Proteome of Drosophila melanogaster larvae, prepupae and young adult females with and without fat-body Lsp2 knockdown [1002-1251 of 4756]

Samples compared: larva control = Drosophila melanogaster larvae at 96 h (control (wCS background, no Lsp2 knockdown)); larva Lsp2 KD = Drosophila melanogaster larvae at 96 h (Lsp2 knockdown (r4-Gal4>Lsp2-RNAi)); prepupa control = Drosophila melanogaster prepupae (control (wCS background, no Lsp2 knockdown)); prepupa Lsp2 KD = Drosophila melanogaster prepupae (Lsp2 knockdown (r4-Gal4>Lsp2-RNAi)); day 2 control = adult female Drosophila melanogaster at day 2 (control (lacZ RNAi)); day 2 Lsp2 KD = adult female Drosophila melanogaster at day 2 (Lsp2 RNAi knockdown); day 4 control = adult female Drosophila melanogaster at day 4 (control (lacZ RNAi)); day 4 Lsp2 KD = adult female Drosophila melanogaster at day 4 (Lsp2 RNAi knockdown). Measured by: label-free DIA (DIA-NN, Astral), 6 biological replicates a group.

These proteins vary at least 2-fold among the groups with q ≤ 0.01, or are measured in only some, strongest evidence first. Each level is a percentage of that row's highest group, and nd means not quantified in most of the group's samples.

gene	accession	description	larva control	larva Lsp2 KD	prepupa control	prepupa Lsp2 KD	day 2 control	day 2 Lsp2 KD	day 4 control	day 4 Lsp2 KD
Pak3	A0A0B4KGS4	non-specific serine/threonine protein kinase	100	68	72	70	23	22	22	21
Hsp60A	O02649	Heat shock protein 60A	76	100	51	59	25	25	25	22
ND-B17.2	Q9VQD7	NADH dehydrogenase [ubiquinone] 1 alpha subcomplex subunit 12	58	50	31	22	100	96	99	96
Cpr64Ac	Q9VZG0	Cuticular protein 64Ac	nd	nd	11	11	100	67	61	72
Ugt35E1	Q9VGT2	UDP-glucuronosyltransferase	100	68	9	8	nd	nd	nd	nd
Pdi	P54399	Protein disulfide-isomerase	48	39	100	81	22	23	23	22
Ama	P15364	Protein amalgam	17	18	71	100	28	29	20	20
Galk	Q95U34	GH11113p	50	42	22	21	55	54	100	74
CG5021	Q8IQC1	Uncharacterized Golgi apparatus membrane protein-like protein CG5021	100	94	33	45	24	23	22	21
ND-18	Q9VWI0	NADH dehydrogenase [ubiquinone] iron-sulfur protein 4, mitochondrial	nd	nd	28	19	100	90	93	99
Sh3beta	M9MRQ6	Sh3beta, isoform E	100	94	58	59	22	22	25	25
Acbp7	Q9VQI6	LD25952p	100	71	27	30	19	18	19	20
Synj	Q5U0V7	phosphoinositide 5-phosphatase	28	31	22	23	90	87	95	100
CalpC	Q9VXH6	Calpain-C	100	81	48	43	9	9	15	16
RpS20	P55828	Small ribosomal subunit protein uS10	100	78	66	62	25	26	24	22
AIMP3	Q8MKK1	AaRS-interacting multifunctional protein 3	15	nd	97	100	73	72	75	72
Dmel\CG5611	Q9VB17	IP11341p	22	26	26	20	83	75	96	100
Dmel\CG8547	Q0E980	Uncharacterized protein, isoform C	100	74	59	54	20	22	23	27
Dmel\CG6409	Q9VTC3	GH07049p	22	26	30	40	71	65	100	91
cpx	Q8IPM8	Complexin	43	66	9	18	58	62	86	100
Irk2	E1JIU5	Inwardly rectifying potassium channel 2, isoform D	20	19	40	42	84	76	98	100
CASK	Q24210	Peripheral plasma membrane protein CASK	28	31	23	22	89	100	89	92
glu	Q9V3A7	Structural maintenance of chromosomes protein	100	56	100	93	22	23	27	27
Dmel\CG8028	A8JUR0	Uncharacterized protein, isoform C	62	100	7	10	nd	nd	nd	nd
Pcp	P14484	Pupal cuticle protein	15	8	74	100	50	43	44	50
mRpL22	Q9VXB5	Large ribosomal subunit protein uL22m	100	81	36	29	15	15	19	17
Ssl1	Q9VNP8	General transcription factor IIH subunit	100	89	30	26	22	21	23	20
twr	O97066	Signal peptidase complex catalytic subunit SEC11	47	45	92	100	22	27	23	23
Idh3g	Q8MT18	Isocitrate dehydrogenase (NAD(+)) 3 non-catalytic subunit gamma, isoform A	22	27	27	27	97	95	97	100
Dmel\CG15343	Q9W3G8	pyridoxal 5'-phosphate synthase	44	25	95	100	12	19	13	12
Dmel\CG14285	Q9VE10	Uncharacterized protein	47	50	96	100	35	32	22	24
Dmel\CG9449	M9PCZ1	Uncharacterized protein, isoform K	30	26	100	67	19	21	19	19
CG2640	Q9VI66	GH28833p	71	49	26	16	89	100	64	75
RhoGAP68F	A0A9F2H0Y8	Rho GTPase activating protein at 68F, isoform F	69	42	86	100	20	24	22	26
wdp	Q9W266	Protein windpipe	92	73	86	100	22	23	27	25
haf	A0A4D6K0X3	Hattifattener, isoform G	99	93	100	94	31	31	22	27
ND-42	P91929	NADH dehydrogenase [ubiquinone] 1 alpha subcomplex subunit 10, mitochondrial	40	22	30	23	99	100	91	95
Rbp	Q9VF66	RIM-binding protein, isoform K	nd	nd	9	nd	97	94	97	100
sqa	A1Z7Y7	Spaghetti-squash activator, isoform C	92	100	40	28	24	25	22	24
msk	Q9VSD6	D-Importin 7/RanBP7	62	54	100	96	25	26	26	22
Dmel\CG11474	Q9W299	Sugar phosphate phosphatase	22	23	60	47	90	84	96	100
AdipoR	Q9VCY8	Adiponectin receptor protein	nd	nd	11	18	77	100	81	63
spidey	Q9W3N1	RH59310p	89	100	26	36	24	29	22	23
Dmel\CG30373	A1Z7B8	GEO08456p1	81	100	24	21	26	23	25	25
Dmel\CG44014	Q8IND7	Uncharacterized protein	55	86	66	100	12	19	21	21
Dmel\CG5191	Q9I7I6	IP13792p	nd	26	15	22	91	100	87	93
Dap160	M9ND00	Dynamin associated protein 160, isoform D	34	35	22	26	95	97	95	100
yellow-d2	Q9W1R0	Bee-milk protein	nd	nd	100	80	22	22	14	22
NdufAF4	Q9VH39	NADH dehydrogenase [ubiquinone] 1 alpha subcomplex assembly factor 4	77	100	24	25	20	21	23	24
Dmel\CG15445	Q9VRF3	LD38858p	28	23	69	100	21	21	25	24
Mcm5	Q9VGW6	DNA replication licensing factor Mcm5	23	22	100	95	25	27	32	33
RpL13A	Q9VNE9	Large ribosomal subunit protein uL13	31	16	100	79	55	66	63	60
Dmel\CG10098	Q9VI64	LD30995p	24	23	25	33	93	100	81	86
Dmel\CG1441	Q7K3T3	Fatty acyl-CoA reductase	100	70	51	32	17	23	24	34
RpL35A	Q9VNB9	Large ribosomal subunit protein eL33	100	97	73	58	23	23	25	23
Polr3H	Q9VTL6	DNA-directed RNA polymerase III subunit RPC8	100	74	49	45	17	16	10	14
SLC22A	Q9VNX2	RE69557p	nd	nd	9	15	100	91	85	93
sp3	E1JIS1	Spermathreecae, isoform D	11	nd	12	11	100	94	74	75
HemK2	Q9VQF8	Methyltransferase HEMK2	100	63	65	65	11	14	9	9
BcDNA:AT30027	Q9VS03	FI08349p	nd	nd	100	nd	5	4	7	5
Rae1	Q9W2E7	Protein Rae1	89	100	24	19	76	73	62	62
Dmel\CG10877	Q9VDL4	LP04613p	69	98	96	100	23	24	28	29
Sytbeta	Q9VUJ3	Synaptotagmin beta, isoform D	nd	nd	12	18	84	87	97	100
Cyp6a14	Q9V4U7	Probable cytochrome P450 6a14	25	29	67	100	15	10	19	10
Zpr1	Q9W379	Zinc finger protein ZPR1	83	100	51	67	25	26	23	23
GstD1	P20432	Glutathione S-transferase D1	23	23	93	70	92	92	100	86
Cyp4d2	Q27589	Cytochrome P450 4d2	100	36	75	96	25	27	19	22
CG10135	Q9VG26	MIP06012p	27	26	23	17	52	56	91	100
anon-WO0140519.252	Q95U18	GH13848p	53	51	16	17	85	87	87	100
Dmel\CG13887	Q9W0M4	Endoplasmic reticulum transmembrane protein	68	61	73	100	24	23	27	29
NT5E-2	Q8SZY4	Ecto-5'-nucleotidase 2, isoform A	20	22	100	61	24	22	26	26
Obp49a	Q7JVM1	GH25962p	nd	nd	nd	100	5	6	7	6
Calx	A0A0B4K6E2	Na/Ca-exchange protein, isoform G	57	50	22	25	87	85	93	100
Pgant7	Q8MV48	N-acetylgalactosaminyltransferase 7	39	32	91	100	26	27	23	24
Cubn2	Q9VTP0	Cubulin 2	69	62	94	100	20	18	nd	16
CG17633	Q9VL86	Zinc carboxypeptidase A 1	91	100	84	61	4	nd	nd	nd
CT25774	Q9V3A0	CG8997 protein	100	67	9	11	nd	nd	nd	nd
Hcs	A0A0B4LGM5	Holocarboxylase synthetase, isoform C	nd	nd	19	18	97	100	92	92
rswl	Q7JUX9	Mitochondrial ribonuclease P protein 1 homolog	100	94	57	56	28	27	19	22
twit	Q9VII3	UPAR/Ly6 domain-containing protein twit	nd	nd	18	8	91	88	89	100
CadN	O15943	Neural-cadherin	34	36	23	25	86	85	95	100
Dmel\CG3842	Q9W404	GH10714p	19	16	32	24	99	100	72	71
AP-2alpha	P91926	AP-2 complex subunit alpha	24	23	35	34	90	98	92	100
Rab18	Q9W4A0	GH11193p	19	nd	23	22	100	96	96	100
Idgf2	D4G7B1	Imaginal disc growth factor 2, isoform B	53	46	100	98	52	44	26	23
CG17202	Q9VG76	c-Myc-binding protein homolog	40	46	100	94	22	23	28	28
unc-45	Q9VHW4	FI21225p1	100	93	65	60	29	29	23	25
Dmel\CG9360	Q9VYU9	RH17287p	71	44	28	20	75	79	95	100
hlk	E1JGY6	Lethal (2) 01289, isoform F	100	82	80	74	23	24	23	26
Patj	Q9NB04	Patj homolog	29	31	24	23	100	91	90	91
Gbeta5	Q9W3J1	Gbeta5	nd	nd	9	13	94	94	95	100
CG32669	P83740	Putative sodium-dependent multivitamin transporter	93	100	10	9	nd	nd	nd	nd
Cpr78Cb	Q9VP55	Cuticular protein 78Cb, isoform A	nd	nd	21	14	100	93	84	93
Cyp9b2	Q9V4I1	Cytochrome P450 9b2	30	44	69	100	23	26	37	25
epsilonCOP	Q9Y0Y5	Coatomer subunit epsilon	72	72	100	95	22	24	29	30
tral	M9PF14	Trailer hitch, isoform C	24	22	59	66	89	81	88	100
SmE	Q9VLV5	Probable small nuclear ribonucleoprotein E	10	nd	100	93	94	92	87	97
CG30291	Q95SK3	CDK5RAP3 protein homolog	70	57	83	100	23	27	29	25
Dmel\CG11151	Q9VY92	GEO07753p1	100	92	39	17	30	29	29	30
EG:BACR42I17.2	Q9V3I0	EG:BACR42I17.2 protein	16	21	94	100	31	31	35	35
CG16760	M9PE19	Purine nucleoside phosphorylase	17	19	67	51	100	89	48	51
Dmel\CG5567	Q9VVL5	Glycerol-3-phosphate phosphatase	23	27	32	39	85	83	99	100
Dmel\CG9953	Q9VS02	Serine protease K12H4.7	23	25	85	100	33	38	56	48
RpS12	P80455	Small ribosomal subunit protein eS12	91	100	23	19	28	30	30	29
Mcm7	Q9XYU0	DNA replication licensing factor Mcm7	90	57	100	90	18	18	23	22
wbl	O44342	Protein windbeutel	43	32	100	80	26	25	24	25
G6pd	P12646	Glucose-6-phosphate 1-dehydrogenase	36	45	53	100	23	24	30	26
CrebA	P29747	Cyclic AMP response element-binding protein A	nd	nd	100	79	nd	nd	1	1
VhaAC45RP	Q8IMJ0	VhaAC45-related protein, isoform A	nd	nd	6	29	95	100	95	98
Tm2	P09491	Tropomyosin-2	93	100	80	72	24	20	23	23
Dmel\CG2794	Q9VPR3	Carbohydrate kinase PfkB domain-containing protein	82	100	38	48	21	24	31	32
E23	Q7KU30	Early gene at 23, isoform C	nd	nd	100	84	16	9	14	11
Gp93	Q9VAY2	Heat shock protein 83	68	57	100	92	25	28	25	24
AANATL7	Q9W4Y1	Arylalkylamine N-acetyltransferase-like 7, isoform A	nd	nd	8	7	100	93	88	91
Twdlbeta	A1Z8Q0	Tweedlebeta	nd	nd	8	8	100	85	64	81
UQCR-C2	Q9VV75	AT02348p	24	24	37	32	92	95	94	100
ND-B12	Q9W2E8	NADH dehydrogenase [ubiquinone] 1 beta subcomplex subunit 3	nd	nd	24	18	96	100	88	94
Pcyt1	Q7K4C7	choline-phosphate cytidylyltransferase	77	83	16	22	67	65	95	100
Mia40	Q9VAA6	GEO12235p1	69	81	17	22	100	94	86	83
BcDNA:GH11984	A0A1Z1CN86	Uncharacterized protein, isoform D	100	92	45	12	89	88	59	53
Nsun2	Q9W4M9	tRNA (cytosine(34)-C(5))-methyltransferase	100	88	46	46	27	27	25	22
Srp19	P49963	Signal recognition particle 19 kDa protein	100	94	51	49	18	19	25	27
scu	O18404	3-hydroxyacyl-CoA dehydrogenase type-2	25	24	57	72	79	85	100	91
ChT	Q9VE46	High-affinity choline transporter 1	nd	nd	6	4	75	67	88	100
RpL3	O16797	Large ribosomal subunit protein uL3	100	88	57	52	26	29	26	24
Hsp27	P02518	Heat shock protein 27	19	16	100	80	23	21	27	27
Usp12-46	Q9VCT9	Ubiquitin carboxyl-terminal hydrolase 12/46 homolog	nd	nd	12	8	90	99	95	100
Impbeta11	Q7K0Q2	Importin beta11	100	98	24	28	17	26	22	22
CG1542	Q9V9Z9	Probable rRNA-processing protein EBP2 homolog	84	100	36	34	25	23	21	20
nebu	Q9VU17	HL01062p	99	100	77	59	25	24	30	30
Neurochondrin	Q9VI25	Neurochondrin homolog	100	81	83	77	29	34	24	29
Cyp6a8	Q27593	Cytochrome P450 6a8	83	66	100	91	24	24	36	33
Or43b	P81918	Odorant receptor 43b	63	100	17	13	32	41	27	25
Sec63	Q9VS57	RE14391p	100	86	58	56	24	25	30	29
shtd	Q9VXV3	Shattered	17	22	18	17	96	95	100	88
regucalcin	Q9VYR1	Regucalcin, isoform D	25	24	100	88	34	40	31	26
CG6596	Q9VRT4	Major facilitator superfamily (MFS) profile domain-containing protein	nd	nd	100	58	8	8	20	15
lap	A0A0B4KF90	Like-AP180, isoform J	27	24	35	36	91	90	91	100
Galphas	P20354	G protein alpha s subunit	54	45	24	24	91	100	91	91
Nnp-1	Q9VJZ7	Ribosomal RNA processing protein 1 homolog	97	100	48	51	26	25	23	21
Urm1	Q7KU86	Ubiquitin-related modifier 1 homolog	100	99	40	49	14	18	17	15
mRpL1	Q9VHT5	Large ribosomal subunit protein uL1m	100	91	38	29	24	28	27	31
Vajk3	Q9V3Z9	HL02234p	21	21	34	33	100	93	50	90
Dmel\CG7646	Q9VW66	Uncharacterized protein, isoform A	19	10	23	18	82	100	80	92
Asator	L0MPX5	Asator, isoform I	40	38	29	24	100	95	86	86
Hsc70-3	P29844	Endoplasmic reticulum chaperone BiP	62	53	100	86	24	26	25	24
KCNQ	A0A0B4KEP9	KCNQ potassium channel, isoform J	nd	nd	10	17	89	83	76	100
Dmel\CG1416	Q9V9Q4	LD43819p	100	77	38	35	38	39	24	26
Rack1	O18640	Small ribosomal subunit protein RACK1	84	100	36	28	26	26	24	24
Pfdn5	Q9VCZ8	Probable prefoldin subunit 5	76	100	41	39	23	28	31	29
Ttc1	Q9VEV3	Tetratricopeptide repeat protein 1	93	100	30	33	29	29	25	24
Wdr37	Q9VE73	WD repeat-containing protein 37	31	31	24	31	100	99	99	100
Acly	Q7KN85	ATP-citrate synthase	46	39	73	100	25	24	30	27
Oat	Q9VW26	Ornithine aminotransferase, mitochondrial	54	71	100	84	28	35	27	24
Dmel\CG10005	Q8MYX4	RE59626p	100	88	47	48	nd	13	8	10
roh	Q0E8X7	Reduction of Rh1, isoform A	24	28	26	21	98	100	83	84
Sply	Q9V7Y2	Sphingosine-1-phosphate lyase	69	69	79	100	24	29	30	31
Gs1l	Q94529	Probable pseudouridine-5'-phosphatase	13	nd	28	22	68	70	100	98
Nrx-IV	Q8IQH0	FI12817p	29	33	27	24	90	94	91	100
l(3)87Df	Q9VG00	Cytochrome c oxidase assembly protein COX20, mitochondrial	71	100	24	20	31	30	36	37
Map205	P23226	205 kDa microtubule-associated protein	55	50	96	100	26	24	29	28
CtsL1	Q95029	Cathepsin L1	24	32	73	100	64	64	87	85
CG6136	Q9VF71	Copper homeostasis protein cutC homolog	nd	nd	26	20	86	81	98	100
Pcmt	Q27869	Protein-L-isoaspartate(D-aspartate) O-methyltransferase	16	15	48	52	100	91	91	93
Fatp3	Q9W185	Long-chain-fatty-acid--CoA ligase	53	24	100	71	20	25	24	24
GstE9	Q7K8X7	Glutathione S transferase E9	58	100	21	37	52	45	85	74
emp	Q9W0X0	Epithelial membrane protein, isoform E	25	nd	17	19	94	79	99	100
mRpL2	Q9VTF8	Mitochondrial ribosomal protein L2	100	66	22	22	11	11	14	15
Ogdh	A8JNU6	2-oxoglutarate dehydrogenase, mitochondrial	25	25	42	38	99	100	96	100
P5cr-2	Q9VEJ3	Pyrroline-5-carboxylate reductase	16	16	21	24	64	75	100	86
Dmel\CG6878	Q9VUM2	Reactive oxygen species modulator 1	84	100	21	22	21	20	22	19
MESK2	Q8T0V2	GH02495p	33	38	22	28	100	96	84	84
Sps1	O18373	Inactive selenide, water dikinase-like protein	43	41	31	23	100	96	94	93
BG:DS00941.11	Q961T9	GH07914p	100	64	97	98	33	26	24	21
stw	Q7JQF6	HL05804p	100	89	50	53	26	24	18	26
Faa	Q9VZI8	Fumarylacetoacetase	nd	nd	100	91	15	13	35	16
CT16527	Q9VPZ5	GH04232p	25	25	38	34	100	81	88	70
Pfdn2	Q9VTE5	Probable prefoldin subunit 2	100	87	83	66	25	26	33	32
CG117799	Q9VDZ7	Mitochondrial import inner membrane translocase subunit TIM44	90	100	25	25	35	32	32	34
Ass	O97069	Argininosuccinate synthase	93	100	22	28	46	55	41	30
CT14230	Q9W2C5	DUF753 domain-containing protein	81	100	10	9	nd	nd	nd	nd
Timm29	Q9W4R8	RE03721p	90	100	33	39	19	19	20	21
SRPK	A0A6M3Q7C8	non-specific serine/threonine protein kinase	98	100	25	25	29	31	32	32
Dlst	Q9VGQ1	Dihydrolipoyllysine-residue succinyltransferase component of 2-oxoglutarate dehydrogenase complex, mitochondrial	25	26	55	56	96	100	84	92
Dmel\CG3999	Q9VH09	Glycine cleavage system P protein	100	69	94	81	24	28	41	38
Mkk4	O61444	mitogen-activated protein kinase kinase	nd	23	39	38	99	97	91	100
Naa20A	Q9VWF5	N-alpha-acetyltransferase 20	nd	nd	20	10	86	100	70	75
BcDNA:RE12890	Q8MZ22	RE12890p	96	100	93	80	28	24	24	19
Gel	Q07171	Gelsolin	42	41	100	97	38	30	22	21
Spn43Ab	A1Z6V5	FI01422p	23	29	54	100	58	44	45	37
tyn	Q8MS37	RE15579p	22	nd	100	66	12	14	15	16
mRpL49	Q9VYI3	Large ribosomal subunit protein mL49	100	99	43	41	24	25	28	27
Ssadh	Q9VBP6	Succinate-semialdehyde dehydrogenase	30	32	25	26	99	86	97	100
P5CS	Q9VNW6	Delta-1-pyrroline-5-carboxylate synthase	31	38	25	30	82	62	97	100
LP05416	Q9V3U5	CG7916 protein	100	44	9	10	nd	nd	nd	nd
TfIIFalpha	Q05913	General transcription factor IIF subunit 1	100	91	80	81	24	28	28	31
Syx5	Q24509	Syntaxin-5	88	100	68	70	24	25	25	27
yellow-h	Q9V4C0	Dopaminechrome tautomerase	38	29	41	15	97	100	64	84
Dmel\CG13531	Q9W1Y8	Uncharacterized protein, isoform B	32	31	68	100	19	23	19	17
Rok	Q9VXE3	Rho-associated protein kinase	100	92	75	84	25	27	29	29
CG5584	Q8IQS4	MIP05773p	36	48	92	100	20	20	35	29
Tg	Q8IPH0	Transglutaminase, isoform B	27	25	38	37	97	100	86	93
RpL10Ab	Q9VTP4	Large ribosomal subunit protein uL1	21	23	54	30	100	98	95	91
Sgt1	Q9VHT3	CG9617 protein	56	62	100	98	49	53	25	25
Rab3-GEF	A0A1Z1CSK9	MAP kinase-activating death domain protein	17	nd	8	9	100	94	98	100
l(2)05287	Q9VIG1	FI12406p	100	95	59	58	28	29	26	25
Mccc1	Q8I0S9	Methylcrotonoyl-CoA carboxylase 1, isoform B	88	100	84	100	25	29	43	45
Nep2	A0A0B4K692	Neprilysin-2	34	35	100	68	24	27	40	44
Dmel\CG13185	A8DYB0	Midasin	100	71	62	57	25	29	28	30
mRpS31	Q9VUX1	Small ribosomal subunit protein mS31	100	97	46	48	19	22	29	31
BcDNA:RH08992	Q8SXX0	RH08992p	78	100	19	26	13	6	26	26
fat-spondin	Q7KN04	Spondin-1	98	100	70	67	28	29	26	24
Pi4KIIIalpha	Q9W4X4	1-phosphatidylinositol 4-kinase	49	51	29	25	100	99	90	91
Mipp1	Q9VV72	Multiple inositol polyphosphate phosphatase 1	51	46	26	25	90	100	93	94
RpL37A	Q9VMU4	Large ribosomal subunit protein eL43	nd	nd	22	12	100	97	83	72
CG34242-RA	A1A6X2	IP16893p	70	100	14	20	30	27	23	23
salt	Q9V9U2	FI19428p1	57	100	39	32	12	11	12	nd
rogdi	Q9VVE2	Protein rogdi	26	28	19	23	97	86	98	100
ATPW	A1ZAA9	Uncharacterized protein, isoform B	nd	nd	14	18	98	100	90	99
HBS1	Q9W074	Protein HBS1	96	100	44	44	30	34	27	26
RpS27A	P15357	Ubiquitin-ribosomal protein eS31 fusion protein	73	72	81	100	23	24	24	24
sgll	Q7KSW3	pyridoxal 5'-phosphate synthase	100	91	61	61	21	26	28	27
RanBP3	A0A0B4KGQ0	Ran binding protein 3, isoform B	100	76	26	20	35	34	38	36
Dab	E1JI13	Disabled, isoform F	29	31	23	24	100	95	94	92
Dmel\CG13040	Q9VV32	MIP30038p	19	nd	100	50	10	8	13	18
Ho	Q9VGJ9	Heme oxygenase	27	25	86	100	54	66	75	77
NLaz	M9PBN2	Neural lazarillo, isoform B	nd	nd	18	10	100	78	83	72
fax	Q95RI5	Failed axon connections	28	24	40	41	100	98	96	92
Dmel\CG13369	O77425	Ribokinase	43	45	24	25	100	98	67	60
Obp19d	P54192	General odorant-binding protein 19d	nd	nd	5	nd	90	100	80	73
Mkp3	Q9VVW5	Dual specificity protein phosphatase Mpk3	nd	nd	12	12	76	68	84	100
AP-2mu	O62530	Adaptor protein complex 2, mu subunit, isoform A	26	26	32	32	97	91	96	100
Mf	Q9VFC7	Mf5 protein	33	22	100	88	51	49	55	55
serp	Q9VW34	FI03450p	76	69	100	61	35	32	21	30
Ciao1	Q7K1Y4	Probable cytosolic iron-sulfur protein assembly protein Ciao1	39	44	27	26	100	85	99	88
CG13601	Q9VCG3	Putative OPA3-like protein CG13603	48	55	26	25	100	88	76	74
CG11005	Q8SX57	LD44221p	19	12	63	69	100	88	84	83
Tctp	Q9VGS2	Translationally-controlled tumor protein homolog	99	100	89	84	25	28	29	29
eIF3a	Q9VN25	Eukaryotic translation initiation factor 3 subunit A	100	98	81	81	26	28	30	29
sesB	Q26365	ADP,ATP carrier protein	26	28	36	32	85	100	80	88
stmA	Q8IGJ0	Protein EFR3 homolog cmp44E	40	42	29	26	100	94	87	84
Pgant2	Q6WV19	Polypeptide N-acetylgalactosaminyltransferase 2	100	82	57	51	23	26	28	37
SmydA-9	Q9W373	SET and MYND domain containing, arthropod-specific, member 9, isoform A	100	64	87	68	32	32	26	27
Inx2	Q9V427	Innexin inx2	26	26	32	35	97	100	76	78
Dmel\CG32249	Q8IRB2	LP04239p	4	nd	100	69	nd	nd	nd	nd
CG32590	Q8IR45	BLOC-1-related complex subunit 8 homolog	nd	nd	14	15	100	80	72	80
yellow-c	Q9VJQ3	Protein yellow	24	28	100	97	58	55	74	64
Rpe	Q95RV5	Ribulose-phosphate 3-epimerase	76	100	33	36	23	23	26	23
fray	A0A126GUV7	non-specific serine/threonine protein kinase	24	26	99	100	47	68	52	63
Drsl5	Q9VZR2	Drosomycin-like 5	nd	7	14	5	46	46	72	100